== Protein levels in nuclei and pericentric heterochromatin fractions from mouse brain and liver (rows 1–189 of 379) ==

Nuclei were purified from the brains and livers of 3-month-old C57BL/6 mice. Pericentric heterochromatin (PCH) was then isolated from them by a series of sucrose gradient centrifugations. PCH is the compacted chromatin built on major satellite repeats around centromeres, and in mouse nuclei it gathers into chromocenters whose size and number differ between tissues. Because this isolation does not rely on enzymes, salt or antibodies, the PCH fraction also carries material from neighbouring structures such as the nuclear envelope and nucleoli.

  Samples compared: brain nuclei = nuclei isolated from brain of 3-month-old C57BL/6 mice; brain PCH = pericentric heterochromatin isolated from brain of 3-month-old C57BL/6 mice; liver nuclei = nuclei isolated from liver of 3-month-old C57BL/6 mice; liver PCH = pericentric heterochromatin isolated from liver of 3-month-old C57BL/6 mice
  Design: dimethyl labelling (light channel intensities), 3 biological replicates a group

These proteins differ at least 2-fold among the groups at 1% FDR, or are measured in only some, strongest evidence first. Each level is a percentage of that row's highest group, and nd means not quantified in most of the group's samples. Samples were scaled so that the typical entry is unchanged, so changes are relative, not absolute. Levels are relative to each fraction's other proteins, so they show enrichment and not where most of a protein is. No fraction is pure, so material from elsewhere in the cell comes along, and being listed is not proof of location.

  Top1 DNA topoisomerase 1; brain nuclei = <1, brain PCH = 48, liver nuclei = 1, liver PCH = 100
  Camk2a Calcium/calmodulin-dependent protein kinase type II subunit alpha; brain nuclei = 43, brain PCH = 100, liver nuclei = <1, liver PCH = <1
  Tor1aip1 Torsin-1A-interacting protein 1; brain nuclei = <1, brain PCH = 9, liver nuclei = 27, liver PCH = 100
  Acox1 Peroxisomal acyl-coenzyme A oxidase 1; brain nuclei = 2, brain PCH = <1, liver nuclei = 100, liver PCH = 4
  Hsp90b1 Endoplasmin; brain nuclei = 75, brain PCH = 1, liver nuclei = 100, liver PCH = <1
  Pdia3 Protein disulfide-isomerase A3; brain nuclei = 63, brain PCH = <1, liver nuclei = 100, liver PCH = 2
  Srsf1 Serine/arginine-rich splicing factor 1; brain nuclei = 96, brain PCH = <1, liver nuclei = 100, liver PCH = 6
  Hspd1 60 kDa heat shock protein, mitochondrial; brain nuclei = 75, brain PCH = <1, liver nuclei = 100, liver PCH = 2
  Sugp2 SURP and G-patch domain-containing protein 2; brain nuclei = 54, brain PCH = 100, liver nuclei = <1, liver PCH = <1
  Got2 Aspartate aminotransferase, mitochondrial; brain nuclei = 100, brain PCH = <1, liver nuclei = 32, liver PCH = <1
  Lemd3 Inner nuclear membrane protein Man1; brain nuclei = 3, brain PCH = 100, liver nuclei = <1, liver PCH = 16
  Ddx21 Nucleolar RNA helicase 2; brain nuclei = <1, brain PCH = 7, liver nuclei = 22, liver PCH = 100
  Sun1 SUN domain-containing protein 1; brain nuclei = 2, brain PCH = 100, liver nuclei = <1, liver PCH = 9
  Srsf2 Serine/arginine-rich splicing factor 2; brain nuclei = 97, brain PCH = <1, liver nuclei = 100, liver PCH = 21
  Adar Double-stranded RNA-specific adenosine deaminase; brain nuclei = 99, brain PCH = 100, liver nuclei = <1, liver PCH = 1
  H1-5 Histone H1.5; brain nuclei = 4, brain PCH = 78, liver nuclei = <1, liver PCH = 100
  Erlin2 Erlin-2; brain nuclei = 22, brain PCH = 100, liver nuclei = <1, liver PCH = 1
  Lsm2 U6 snRNA-associated Sm-like protein LSm2; brain nuclei = 100, brain PCH = 1, liver nuclei = 63, liver PCH = <1
  Chd2 Chromodomain-helicase-DNA-binding protein 2; brain nuclei = 1, brain PCH = 69, liver nuclei = 1, liver PCH = 100
  Srsf5 Serine/arginine-rich splicing factor 5; brain nuclei = 47, brain PCH = <1, liver nuclei = 100, liver PCH = 11
  Pcyox1 Prenylcysteine oxidase 1; brain nuclei = 100, brain PCH = 3, liver nuclei = 61, liver PCH = 1
  Top2b DNA topoisomerase 2-beta; brain nuclei = <1, brain PCH = 61, liver nuclei = 3, liver PCH = 100
  Tmem209 Transmembrane protein 209; brain nuclei = <1, brain PCH = 100, liver nuclei = 5, liver PCH = 78
  Celf2 CUGBP Elav-like family member 2; brain nuclei = 100, brain PCH = 66, liver nuclei = 4, liver PCH = 1
  Srsf7 Serine/arginine-rich splicing factor 7; brain nuclei = 98, brain PCH = <1, liver nuclei = 100, liver PCH = 11
  Tp53bp1 TP53-binding protein 1; brain nuclei = 100, brain PCH = 56, liver nuclei = 1, liver PCH = <1
  Lig3 DNA ligase 3; brain nuclei = <1, brain PCH = 30, liver nuclei = 11, liver PCH = 100
  Srsf4 Serine/arginine-rich splicing factor 4; brain nuclei = 99, brain PCH = 2, liver nuclei = 100, liver PCH = 47
  Syne1 Nesprin-1; brain nuclei = 21, brain PCH = 100, liver nuclei = 1, liver PCH = <1
  Pbrm1 Protein polybromo-1; brain nuclei = <1, brain PCH = 100, liver nuclei = 1, liver PCH = 84
  Hp1bp3 Heterochromatin protein 1-binding protein 3; brain nuclei = 5, brain PCH = 100, liver nuclei = 2, liver PCH = 65
  Tra2b Transformer-2 protein homolog beta; brain nuclei = 86, brain PCH = 2, liver nuclei = 100, liver PCH = 15
  Lsm8 U6 snRNA-associated Sm-like protein LSm8; brain nuclei = 74, brain PCH = 2, liver nuclei = 100, liver PCH = 3
  Mecp2 Methyl-CpG-binding protein 2; brain nuclei = 2, brain PCH = 100, liver nuclei = <1, liver PCH = 11
  H1-0 Histone H1.0; brain nuclei = 2, brain PCH = 47, liver nuclei = 1, liver PCH = 100
  Tmem201 Transmembrane protein 201; brain nuclei = 5, brain PCH = 100, liver nuclei = 2, liver PCH = 22
  Smpd4 Sphingomyelin phosphodiesterase 4; brain nuclei = 2, brain PCH = 100, liver nuclei = 4, liver PCH = 70
  H1-2 Histone H1.2; brain nuclei = 3, brain PCH = 47, liver nuclei = 2, liver PCH = 100
  Pdcd11 Protein RRP5 homolog; brain nuclei = <1, brain PCH = 3, liver nuclei = 30, liver PCH = 100
  H1-4 Histone H1.4; brain nuclei = 3, brain PCH = 32, liver nuclei = 2, liver PCH = 100
  Rrp9 U3 small nucleolar RNA-interacting protein 2; brain nuclei = <1, brain PCH = 5, liver nuclei = 21, liver PCH = 100
  Strap Serine-threonine kinase receptor-associated protein; brain nuclei = 100, brain PCH = 21, liver nuclei = 24, liver PCH = 2
  Tuba1a/Tuba3a Tubulin alpha-1A chain; brain nuclei = 100, brain PCH = 73, liver nuclei = 10, liver PCH = 2
  Ctbp1 C-terminal-binding protein 1; brain nuclei = 100, brain PCH = 4, liver nuclei = 44, liver PCH = <1
  Pml Protein PML; brain nuclei = 9, brain PCH = <1, liver nuclei = 100, liver PCH = 2
  Tuba4a Tubulin alpha-4A chain; brain nuclei = 100, brain PCH = 78, liver nuclei = 14, liver PCH = 3
  Pura Transcriptional activator protein Pur-alpha; brain nuclei = 100, brain PCH = 15, liver nuclei = 8, liver PCH = 2
  Pabpn1 Polyadenylate-binding protein 2; brain nuclei = 58, brain PCH = 3, liver nuclei = 100, liver PCH = 3
  Chd5 Chromodomain helicase DNA binding protein 5; brain nuclei = 5, brain PCH = 100, liver nuclei = <1, liver PCH = 2
  G3bp2 Ras GTPase-activating protein-binding protein 2; brain nuclei = 100, brain PCH = 17, liver nuclei = 6, liver PCH = 2
  Rbm3 RNA-binding protein 3; brain nuclei = 100, brain PCH = 2, liver nuclei = 36, liver PCH = 2
  Decr1 2,4-dienoyl-CoA reductase [(3E)-enoyl-CoA-producing], mitochondrial; brain nuclei = 4, brain PCH = 4, liver nuclei = 100, liver PCH = 94
  Sdha Succinate dehydrogenase [ubiquinone] flavoprotein subunit, mitochondrial; brain nuclei = 100, brain PCH = 2, liver nuclei = 91, liver PCH = 2
  Pogz Pogo transposable element with ZNF domain; brain nuclei = 10, brain PCH = 100, liver nuclei = 2, liver PCH = 21
  Rsl1d1 Ribosomal L1 domain-containing protein 1; brain nuclei = 1, brain PCH = 16, liver nuclei = 14, liver PCH = 100
  Hdgfl3 Hepatoma-derived growth factor-related protein 3; brain nuclei = 39, brain PCH = 100, liver nuclei = 1, liver PCH = 9
  Zranb2 Zinc finger Ran-binding domain-containing protein 2; brain nuclei = 66, brain PCH = 2, liver nuclei = 100, liver PCH = 20
  Tkt Transketolase; brain nuclei = 13, brain PCH = <1, liver nuclei = 100, liver PCH = 16
  Hnrnph3 Heterogeneous nuclear ribonucleoprotein H3; brain nuclei = 100, brain PCH = 18, liver nuclei = 46, liver PCH = 3
  Actr1b Beta-centractin; brain nuclei = 100, brain PCH = 35, liver nuclei = 50, liver PCH = 2
  Tial1 Nucleolysin TIAR; brain nuclei = 79, brain PCH = 5, liver nuclei = 100, liver PCH = 3
  Tubb2a Tubulin beta-2A chain; brain nuclei = 100, brain PCH = 73, liver nuclei = 11, liver PCH = 1
  Macroh2a1 Core histone macro-H2A.1; brain nuclei = 2, brain PCH = 47, liver nuclei = 2, liver PCH = 100
  Tubb5 Tubulin beta-5 chain; brain nuclei = 93, brain PCH = 100, liver nuclei = 9, liver PCH = 5
  Actn4 Alpha-actinin-4; brain nuclei = 48, brain PCH = 9, liver nuclei = 100, liver PCH = 2
  Por NADPH--cytochrome P450 reductase; brain nuclei = 14, brain PCH = 2, liver nuclei = 100, liver PCH = 7
  Calm3/Calm2/Calm1 Calmodulin-3; brain nuclei = 47, brain PCH = 100, liver nuclei = 4, liver PCH = 2
  Set Protein SET; brain nuclei = 100, brain PCH = 37, liver nuclei = 20, liver PCH = 3
  Tubb4a Tubulin beta-4A chain; brain nuclei = 100, brain PCH = 100, liver nuclei = 10, liver PCH = 4
  Hsp90ab1 Heat shock protein HSP 90-beta; brain nuclei = 100, brain PCH = 16, liver nuclei = 82, liver PCH = 3
  Smarcd2 SWI/SNF-related matrix-associated actin-dependent regulator of chromatin subfamily D member 2; brain nuclei = <1, brain PCH = 17, liver nuclei = 20, liver PCH = 100
  Ppp1r8 Nuclear inhibitor of protein phosphatase 1; brain nuclei = 84, brain PCH = 3, liver nuclei = 100, liver PCH = 4
  Pigs GPI-anchor transamidase component PIGS; brain nuclei = 27, brain PCH = 100, liver nuclei = 4, liver PCH = 3
  Nop14 Nucleolar protein 14; brain nuclei = 1, brain PCH = 3, liver nuclei = 58, liver PCH = 100
  Usp5 Ubiquitin carboxyl-terminal hydrolase 5; brain nuclei = 57, brain PCH = 100, liver nuclei = 4, liver PCH = 3
  Zc3hc1 Zinc finger C3HC-type protein 1; brain nuclei = 48, brain PCH = 3, liver nuclei = 100, liver PCH = 4
  Hspa5 Endoplasmic reticulum chaperone BiP; brain nuclei = 100, brain PCH = 25, liver nuclei = 73, liver PCH = 5
  Ywhaz 14-3-3 protein zeta/delta; brain nuclei = 100, brain PCH = 6, liver nuclei = 25, liver PCH = 3
  Srrt Serrate RNA effector molecule homolog; brain nuclei = 41, brain PCH = 4, liver nuclei = 100, liver PCH = 19
  Ctcf Transcriptional repressor CTCF; brain nuclei = 2, brain PCH = 32, liver nuclei = 3, liver PCH = 100
  Rbfox2 RNA binding protein fox-1 homolog 2; brain nuclei = 100, brain PCH = 72, liver nuclei = 11, liver PCH = 4
  Smarca5 SWI/SNF-related matrix-associated actin-dependent regulator of chromatin subfamily A member 5; brain nuclei = 6, brain PCH = 70, liver nuclei = 5, liver PCH = 100
  Smarca4 SWI/SNF-related matrix-associated actin-dependent regulator of chromatin subfamily A member 4; brain nuclei = 8, brain PCH = 100, liver nuclei = 3, liver PCH = 49
  Ptbp1 Polypyrimidine tract-binding protein 1; brain nuclei = 11, brain PCH = 6, liver nuclei = 100, liver PCH = 74
  Ywhag 14-3-3 protein gamma; brain nuclei = 100, brain PCH = 9, liver nuclei = 21, liver PCH = 3
  Eif3f Eukaryotic translation initiation factor 3 subunit F; brain nuclei = 100, brain PCH = 19, liver nuclei = 44, liver PCH = 3
  Eif3b Eukaryotic translation initiation factor 3 subunit B; brain nuclei = 100, brain PCH = 9, liver nuclei = 29, liver PCH = 3
  Psip1 PC4 and SFRS1-interacting protein; brain nuclei = 8, brain PCH = 100, liver nuclei = 2, liver PCH = 10
  Rad23b UV excision repair protein RAD23 homolog B; brain nuclei = 18, brain PCH = 2, liver nuclei = 100, liver PCH = 18
  Atp5f1a ATP synthase F(1) complex subunit alpha, mitochondrial; brain nuclei = 100, brain PCH = 9, liver nuclei = 34, liver PCH = 3
  Tubb4b Tubulin beta-4B chain; brain nuclei = 100, brain PCH = 88, liver nuclei = 19, liver PCH = 4
  Rpp30 Ribonuclease P protein subunit p30; brain nuclei = 14, brain PCH = 3, liver nuclei = 100, liver PCH = 35
  Sptan1 Spectrin alpha chain, non-erythrocytic 1; brain nuclei = 100, brain PCH = 30, liver nuclei = 13, liver PCH = 4
  Rangap1 Ran GTPase-activating protein 1; brain nuclei = 84, brain PCH = 100, liver nuclei = 24, liver PCH = 4
  Psmc5 26S proteasome regulatory subunit 8; brain nuclei = 12, brain PCH = 5, liver nuclei = 100, liver PCH = 3
  Trip12 E3 ubiquitin-protein ligase TRIP12; brain nuclei = 2, brain PCH = 100, liver nuclei = 25, liver PCH = 94
  Eef2 Elongation factor 2; brain nuclei = 39, brain PCH = 5, liver nuclei = 100, liver PCH = 4
  Snap47 Synaptosomal-associated protein 47; brain nuclei = 52, brain PCH = 100, liver nuclei = 5, liver PCH = 4
  Dnaja3 DnaJ homolog subfamily A member 3, mitochondrial; brain nuclei = 3, brain PCH = 10, liver nuclei = 16, liver PCH = 100
  Hadha Trifunctional enzyme subunit alpha, mitochondrial; brain nuclei = 11, brain PCH = 4, liver nuclei = 100, liver PCH = 13
  Gapdh Glyceraldehyde-3-phosphate dehydrogenase; brain nuclei = 100, brain PCH = 24, liver nuclei = 35, liver PCH = 5
  Faah Fatty-acid amide hydrolase 1; brain nuclei = 62, brain PCH = 11, liver nuclei = 100, liver PCH = 3
  Chd8 Chromodomain-helicase-DNA-binding protein 8; brain nuclei = 5, brain PCH = 100, liver nuclei = 6, liver PCH = 48
  G3bp1 Ras GTPase-activating protein-binding protein 1; brain nuclei = 100, brain PCH = 3, liver nuclei = 65, liver PCH = 12
  Cetn2 Centrin-2; brain nuclei = 3, brain PCH = 6, liver nuclei = 6, liver PCH = 100
  Ppwd1 Peptidylprolyl isomerase domain and WD repeat-containing protein 1; brain nuclei = 14, brain PCH = 4, liver nuclei = 39, liver PCH = 100
  Atp5f1c ATP synthase F(1) complex subunit gamma, mitochondrial; brain nuclei = 100, brain PCH = 7, liver nuclei = 23, liver PCH = 3
  Atp5pd ATP synthase peripheral stalk subunit d, mitochondrial; brain nuclei = 100, brain PCH = 30, liver nuclei = 31, liver PCH = 2
  Myef2 Myelin expression factor 2; brain nuclei = 100, brain PCH = 94, liver nuclei = 12, liver PCH = 8
  Ahctf1 Protein ELYS; brain nuclei = 2, brain PCH = 80, liver nuclei = 24, liver PCH = 100
  Ogt UDP-N-acetylglucosamine--peptide N-acetylglucosaminyltransferase 110 kDa subunit; brain nuclei = 100, brain PCH = 75, liver nuclei = 19, liver PCH = 4
  H4c1 Histone H4; brain nuclei = 5, brain PCH = 35, liver nuclei = 5, liver PCH = 100
  Exosc2 Exosome complex component RRP4; brain nuclei = 6, brain PCH = 5, liver nuclei = 100, liver PCH = 47
  Hadhb Trifunctional enzyme subunit beta, mitochondrial; brain nuclei = 12, brain PCH = 3, liver nuclei = 100, liver PCH = 7
  Nup210 Nuclear pore membrane glycoprotein 210; brain nuclei = 5, brain PCH = 82, liver nuclei = 11, liver PCH = 100
  Mrto4 mRNA turnover protein 4 homolog; brain nuclei = 3, brain PCH = 7, liver nuclei = 36, liver PCH = 100
  Acat1 Acetyl-CoA acetyltransferase, mitochondrial; brain nuclei = 47, brain PCH = 3, liver nuclei = 100, liver PCH = 6
  Pspc1 Paraspeckle component 1; brain nuclei = 55, brain PCH = 100, liver nuclei = 8, liver PCH = 16
  Nr3c1 Glucocorticoid receptor; brain nuclei = 6, brain PCH = 46, liver nuclei = 3, liver PCH = 100
  H3-3a/H3-5 Histone H3.3; brain nuclei = 4, brain PCH = 43, liver nuclei = 2, liver PCH = 100
  Cirbp Cold-inducible RNA-binding protein; brain nuclei = 90, brain PCH = 100, liver nuclei = 6, liver PCH = 9
  Vapa Vesicle-associated membrane protein-associated protein A; brain nuclei = 34, brain PCH = 100, liver nuclei = 4, liver PCH = 11
  Tpi1 Triosephosphate isomerase; brain nuclei = 100, brain PCH = 13, liver nuclei = 31, liver PCH = 3
  Cct2 T-complex protein 1 subunit beta; brain nuclei = 100, brain PCH = 9, liver nuclei = 70, liver PCH = 3
  Arid1b AT-rich interactive domain-containing protein 1B; brain nuclei = 85, brain PCH = 100, liver nuclei = 5, liver PCH = 20
  Hnrnpab Heterogeneous nuclear ribonucleoprotein A/B; brain nuclei = 38, brain PCH = 5, liver nuclei = 100, liver PCH = 30
  Gatad2b Transcriptional repressor p66-beta; brain nuclei = 50, brain PCH = 100, liver nuclei = 5, liver PCH = 12
  Pom121 Nuclear envelope pore membrane protein POM 121; brain nuclei = 5, brain PCH = 100, liver nuclei = 7, liver PCH = 19
  Hook3 Protein Hook homolog 3; brain nuclei = 100, brain PCH = 57, liver nuclei = 4, liver PCH = 41
  Ywhab 14-3-3 protein beta/alpha; brain nuclei = 100, brain PCH = 15, liver nuclei = 38, liver PCH = 4
  Septin7 Septin-7; brain nuclei = 100, brain PCH = 3, liver nuclei = 13, liver PCH = 9
  Zmym3 Zinc finger MYM-type protein 3; brain nuclei = 9, brain PCH = 100, liver nuclei = 3, liver PCH = 33
  Myh9 Myosin-9; brain nuclei = 4, brain PCH = 14, liver nuclei = 22, liver PCH = 100
  Cpeb3 Cytoplasmic polyadenylation element-binding protein 3; brain nuclei = 49, brain PCH = 100, liver nuclei = 12, liver PCH = 5
  Smarcd1 SWI/SNF-related matrix-associated actin-dependent regulator of chromatin subfamily D member 1; brain nuclei = 68, brain PCH = 100, liver nuclei = 5, liver PCH = 19
  Znf281 Zinc finger protein 281; brain nuclei = 3, brain PCH = 64, liver nuclei = 13, liver PCH = 100
  Rbm19 Probable RNA-binding protein 19; brain nuclei = 4, brain PCH = 9, liver nuclei = 21, liver PCH = 100
  Ap2b1 AP-2 complex subunit beta; brain nuclei = 100, brain PCH = 80, liver nuclei = 10, liver PCH = 4
  Eif2s3x Eukaryotic translation initiation factor 2 subunit 3, X-linked; brain nuclei = 51, brain PCH = 4, liver nuclei = 100, liver PCH = 31
  Hnrnpdl Heterogeneous nuclear ribonucleoprotein D-like; brain nuclei = 100, brain PCH = 31, liver nuclei = 18, liver PCH = 6
  Terf2 Telomeric repeat-binding factor 2; brain nuclei = 11, brain PCH = 100, liver nuclei = 5, liver PCH = 39
  Prkra Interferon-inducible double-stranded RNA-dependent protein kinase activator A; brain nuclei = 100, brain PCH = 47, liver nuclei = 5, liver PCH = 6
  Pcyt1a Choline-phosphate cytidylyltransferase A; brain nuclei = 5, brain PCH = 5, liver nuclei = 86, liver PCH = 100
  Ptbp2 Polypyrimidine tract-binding protein 2; brain nuclei = 100, brain PCH = 66, liver nuclei = 8, liver PCH = 2
  Gtf3c1 General transcription factor 3C polypeptide 1; brain nuclei = 7, brain PCH = 100, liver nuclei = 9, liver PCH = 82
  Ndufa10 NADH dehydrogenase [ubiquinone] 1 alpha subcomplex subunit 10, mitochondrial; brain nuclei = 100, brain PCH = 64, liver nuclei = 23, liver PCH = 6
  Pabpc1 Polyadenylate-binding protein 1; brain nuclei = 100, brain PCH = 23, liver nuclei = 48, liver PCH = 3
  Ywhae 14-3-3 protein epsilon; brain nuclei = 100, brain PCH = 7, liver nuclei = 60, liver PCH = 7
  Nfib Nuclear factor 1 B-type; brain nuclei = 3, brain PCH = 12, liver nuclei = 4, liver PCH = 100
  Atp5f1b ATP synthase F(1) complex catalytic subunit beta, mitochondrial; brain nuclei = 100, brain PCH = 24, liver nuclei = 50, liver PCH = 4
  Ptbp3 Polypyrimidine tract-binding protein 3; brain nuclei = 16, brain PCH = 9, liver nuclei = 98, liver PCH = 100
  Pnisr Arginine/serine-rich protein PNISR; brain nuclei = 100, brain PCH = 6, liver nuclei = 71, liver PCH = 72
  H2ax Histone H2AX; brain nuclei = 5, brain PCH = 43, liver nuclei = 4, liver PCH = 100
  Kpna2 Importin subunit alpha-1; brain nuclei = 7, brain PCH = 6, liver nuclei = 100, liver PCH = 23
  Ppia Peptidyl-prolyl cis-trans isomerase A; brain nuclei = 100, brain PCH = 18, liver nuclei = 62, liver PCH = 6
  Tra2a Transformer-2 protein homolog alpha; brain nuclei = 100, brain PCH = 9, liver nuclei = 61, liver PCH = 7
  Syne2 Nesprin-2; brain nuclei = 11, brain PCH = 100, liver nuclei = 14, liver PCH = 4
  Bms1 BMS1 homolog, ribosome assembly protein (Yeast); brain nuclei = 6, brain PCH = 6, liver nuclei = 47, liver PCH = 100
  Hspa1a/Hspa1b Heat shock 70 kDa protein 1A; brain nuclei = 42, brain PCH = 5, liver nuclei = 100, liver PCH = 8
  Copz1 Coatomer subunit zeta-1; brain nuclei = 100, brain PCH = 32, liver nuclei = 17, liver PCH = 2
  Nmnat1 Nicotinamide/nicotinic acid mononucleotide adenylyltransferase 1; brain nuclei = 3, brain PCH = 8, liver nuclei = 28, liver PCH = 100
  Vcp Transitional endoplasmic reticulum ATPase; brain nuclei = 55, brain PCH = 6, liver nuclei = 100, liver PCH = 6
  Usp7 Ubiquitin carboxyl-terminal hydrolase 7; brain nuclei = 100, brain PCH = 76, liver nuclei = 75, liver PCH = 6
  Ppil2 RING-type E3 ubiquitin-protein ligase PPIL2; brain nuclei = 6, brain PCH = 29, liver nuclei = 19, liver PCH = 100
  Vapb Vesicle-associated membrane protein-associated protein B; brain nuclei = 47, brain PCH = 100, liver nuclei = 7, liver PCH = 7
  Ndufv1 NADH dehydrogenase [ubiquinone] flavoprotein 1, mitochondrial; brain nuclei = 100, brain PCH = 37, liver nuclei = 22, liver PCH = 8
  Mlec Malectin; brain nuclei = 11, brain PCH = 100, liver nuclei = 4, liver PCH = 21
  Strbp Spermatid perinuclear RNA-binding protein; brain nuclei = 87, brain PCH = 100, liver nuclei = 15, liver PCH = 8
  Immt MICOS complex subunit Mic60; brain nuclei = 100, brain PCH = 77, liver nuclei = 9, liver PCH = 8
  Nacc1 Nucleus accumbens-associated protein 1; brain nuclei = 7, brain PCH = 100, liver nuclei = 2, liver PCH = 29
  Cic Protein capicua homolog; brain nuclei = 51, brain PCH = 100, liver nuclei = 6, liver PCH = 8
  Dek Protein DEK; brain nuclei = 2, brain PCH = 47, liver nuclei = 16, liver PCH = 100
  Nfix Nuclear factor 1; brain nuclei = 5, brain PCH = 32, liver nuclei = 8, liver PCH = 100
  Zc3h18 Zinc finger CCCH domain-containing protein 18; brain nuclei = 35, brain PCH = 7, liver nuclei = 100, liver PCH = 99
  Stat3 Signal transducer and activator of transcription 3; brain nuclei = 4, brain PCH = 10, liver nuclei = 33, liver PCH = 100
  Nomo1 BOS complex subunit NOMO1; brain nuclei = 37, brain PCH = 100, liver nuclei = 5, liver PCH = 16
  Ccar2 Cell cycle and apoptosis regulator protein 2; brain nuclei = 100, brain PCH = 29, liver nuclei = 55, liver PCH = 10
  Sin3b Paired amphipathic helix protein Sin3b; brain nuclei = 25, brain PCH = 100, liver nuclei = 5, liver PCH = 6
  Psma5 Proteasome subunit alpha type-5; brain nuclei = 72, brain PCH = 38, liver nuclei = 100, liver PCH = 6
  Msi2 RNA-binding protein Musashi homolog 2; brain nuclei = 100, brain PCH = 4, liver nuclei = 27, liver PCH = 11
  Actr3 Actin-related protein 3; brain nuclei = 100, brain PCH = 4, liver nuclei = 65, liver PCH = 9
  Hnrnpa1 Heterogeneous nuclear ribonucleoprotein A1; brain nuclei = 100, brain PCH = 60, liver nuclei = 42, liver PCH = 11
  Ccdc47 PAT complex subunit CCDC47; brain nuclei = 15, brain PCH = 100, liver nuclei = 7, liver PCH = 25
  Luc7l3 Luc7-like protein 3; brain nuclei = 21, brain PCH = 6, liver nuclei = 58, liver PCH = 100
  Fubp3 Far upstream element (FUSE) binding protein 3; brain nuclei = 45, brain PCH = 7, liver nuclei = 100, liver PCH = 21
  Gid8 Glucose-induced degradation protein 8 homolog; brain nuclei = 100, brain PCH = 99, liver nuclei = 29, liver PCH = 7
  Brd3 Bromodomain-containing protein 3; brain nuclei = 6, brain PCH = 57, liver nuclei = 10, liver PCH = 100
  Aatf Protein AATF; brain nuclei = 10, brain PCH = 6, liver nuclei = 100, liver PCH = 65
  Qki KH domain-containing RNA-binding protein QKI; brain nuclei = 37, brain PCH = 8, liver nuclei = 100, liver PCH = 21

Chromatin proteins such as DNA topoisomerases 1 and 2-beta, linker histone H1.5, Chd2 and DNA ligase 3 are highest in the PCH fractions, most of all in liver PCH. Splicing factors of the SR family and mitochondrial enzymes peak in the whole-nucleus fractions instead. Brain PCH also carries nuclear envelope and ER proteins (Lemd3, Sun1, Syne1, Erlin2), which probably co-purify with the fraction rather than accumulate at heterochromatin.